**Plasma polar metabolites during a 72-hour glucagon or saline infusion in adults with overweight or obesity**

Healthy adults with overweight or obesity received a continuous 72-hour intravenous infusion of saline or glucagon at 12.5 or 25 ng/kg/min, ramped up over the first 4 hours. Plasma was sampled before the infusion and at 4 and 71 hours. Glucagon, the pancreatic counter-regulatory hormone to insulin, drives hepatic glucose output, amino acid uptake and ureagenesis, and ketogenesis. Draws were taken after an overnight fast, except the 4-hour draw.

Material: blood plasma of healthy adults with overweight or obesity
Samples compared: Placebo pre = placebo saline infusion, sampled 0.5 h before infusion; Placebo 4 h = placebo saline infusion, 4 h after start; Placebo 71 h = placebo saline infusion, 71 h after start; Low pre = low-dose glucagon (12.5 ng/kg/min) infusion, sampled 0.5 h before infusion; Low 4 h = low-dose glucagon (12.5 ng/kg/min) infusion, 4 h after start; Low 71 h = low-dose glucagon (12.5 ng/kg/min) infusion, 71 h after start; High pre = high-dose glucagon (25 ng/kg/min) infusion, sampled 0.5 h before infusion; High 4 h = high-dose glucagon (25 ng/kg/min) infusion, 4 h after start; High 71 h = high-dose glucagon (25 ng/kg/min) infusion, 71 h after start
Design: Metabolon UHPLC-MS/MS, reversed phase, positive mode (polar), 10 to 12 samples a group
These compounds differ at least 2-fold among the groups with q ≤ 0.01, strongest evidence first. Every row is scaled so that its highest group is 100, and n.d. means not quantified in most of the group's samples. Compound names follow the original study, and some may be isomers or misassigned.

| name | Placebo pre | Placebo 4 h | Placebo 71 h | Low pre | Low 4 h | Low 71 h | High pre | High 4 h | High 71 h |
| --- | --- | --- | --- | --- | --- | --- | --- | --- | --- |
| gamma-Glutamylglutamic acid | 96 | 89 | 81 | 96 | 62 | 24 | 100 | 45 | 7 |
| gamma-Glutamylthreonine | 95 | 80 | 92 | 100 | 45 | 31 | 100 | 44 | 21 |
| 3-Amino-2-piperidone | 87 | 89 | 98 | 95 | 70 | 23 | 100 | 72 | 21 |
| gamma-Glutamyllysine | 92 | 86 | 91 | 100 | 40 | 35 | 94 | 33 | 22 |
| Proline | 87 | 77 | 93 | 92 | 57 | 41 | 100 | 52 | 25 |
| gamma-Glutamylcitrulline (tentative) | 98 | 83 | 97 | 100 | 44 | 49 | 84 | 31 | 21 |
| Threonine | 82 | 71 | 91 | 91 | 47 | 34 | 100 | 45 | 24 |
| gamma-Glutamylmethionine | 88 | 75 | 100 | 84 | 40 | 44 | 93 | 26 | 27 |
| Ornithine | 93 | 89 | 99 | 99 | 67 | 44 | 100 | 58 | 30 |
| gamma-Glutamylglycine | 89 | 82 | 100 | 90 | 48 | 39 | 81 | 34 | 18 |
| 2-Aminoheptanoic acid | 100 | 92 | 100 | 71 | 65 | 19 | 79 | 67 | 17 |
| Pipecolic acid | 100 | 85 | 54 | 87 | 62 | 25 | 87 | 59 | 22 |
| Hexanoylglutamine | 39 | 79 | 36 | 43 | 15 | 100 | 22 | 8 | 62 |
| N-Acetylalliin | 13 | 7 | 95 | 9 | 8 | 100 | 6 | 7 | 54 |
| S-Methylcysteine sulfoxide | 71 | 72 | 100 | 93 | 46 | 39 | 81 | 36 | 19 |
| gamma-Glutamylglutamine | 88 | 78 | 82 | 92 | 45 | 43 | 100 | 49 | 30 |
| 3-Methoxytyrosine | 87 | 86 | 100 | 98 | 89 | 42 | 84 | 73 | 19 |
| CAR 6:0 | 83 | 100 | 78 | 99 | 49 | 69 | 79 | 29 | 50 |
| Hydroxytrimethyllysine (tentative) | 92 | 80 | 97 | 100 | 55 | 44 | 88 | 53 | 31 |
| Alliin | 10 | 6 | 100 | 5 | 5 | 26 | 5 | 5 | 6 |
| CAR 4:0;OH | 40 | 84 | 38 | 38 | 22 | 56 | 39 | 21 | 100 |
| N-Methylhydroxyproline | 66 | 61 | 80 | 100 | 77 | 39 | 84 | 79 | 19 |
| gamma-Glutamyl-epsilon-lysine | 80 | 86 | 82 | 100 | 48 | 57 | 90 | 48 | 30 |
| 1-Pyrroline-5-carboxylic acid | 73 | 59 | 100 | 78 | 53 | 46 | 82 | 72 | 28 |
| N-Acetylarginine | 88 | 77 | 92 | 100 | 80 | 34 | 100 | 65 | 22 |
| gamma-Glutamyltyrosine | 94 | 72 | 90 | 83 | 55 | 39 | 100 | 46 | 29 |
| 3-Hydroxystachydrine (tentative) | 37 | 29 | 100 | 32 | 22 | 61 | 37 | 22 | 26 |
| Xanthurenic acid | 19 | 18 | 19 | 25 | 17 | 74 | 18 | 18 | 100 |
| CAR 2:0 | 71 | 100 | 69 | 76 | 47 | 83 | 74 | 38 | 84 |
| 2-Methylbutyrylglycine | 100 | 76 | 14 | 81 | 51 | 14 | 83 | 67 | 13 |
| gamma-Glutamyl-2-aminobutyric acid | 100 | 83 | 82 | 82 | 14 | 29 | 93 | 14 | 14 |
| gamma-Glutamylhistidine | 82 | 96 | 72 | 100 | 58 | 67 | 96 | 38 | 30 |
| 2-Oxoarginine (tentative) | 48 | 30 | 52 | 49 | 56 | 25 | 64 | 100 | 31 |
| N-Methylproline | 86 | 80 | 100 | 100 | 79 | 60 | 94 | 71 | 30 |
| 3-Methylhistidine | 78 | 69 | 100 | 62 | 42 | 33 | 77 | 44 | 34 |
| Succinylcarnitine | 82 | 74 | 82 | 81 | 94 | 44 | 73 | 100 | 39 |
| Trigonelline | 74 | 44 | 66 | 100 | 51 | 60 | 70 | 32 | 34 |
| 3-Methylglutarylcarnitine | 66 | 67 | 89 | 84 | 100 | 45 | 59 | 67 | 19 |
| Picolinoylglycine | 97 | 28 | 90 | 72 | 31 | 100 | 75 | 26 | 99 |
| Aspartic acid | 47 | 52 | 47 | 70 | 82 | 40 | 64 | 100 | 38 |
| 3-Aminoisobutyric acid | 75 | 100 | 80 | 74 | 48 | 81 | 51 | 28 | 69 |
| 2-Piperidinone | 49 | 54 | 100 | 44 | 29 | 21 | 26 | 20 | 21 |
| N-Acetylglucosaminylasparagine | 68 | 85 | 79 | 100 | 85 | 57 | 72 | 76 | 29 |
| Formiminoglutamic acid | 86 | 76 | 61 | 71 | 93 | 48 | 63 | 100 | 46 |
| N,N-Dimethylalanine | 61 | 74 | 50 | 74 | 68 | 32 | 95 | 100 | 38 |

Proline, threonine, ornithine and many gamma-glutamyl dipeptides fall at 4 hours in both glucagon arms and stay low at 71 hours, most strongly at the high dose. This pattern fits glucagon's stimulation of hepatic amino acid uptake. Xanthurenic acid is highest after 71 hours of high-dose glucagon. The garlic-derived alliin peaks in the placebo 71-hour group, and N-acetylalliin is high in both the placebo and low-dose 71-hour groups, which likely reflects diet.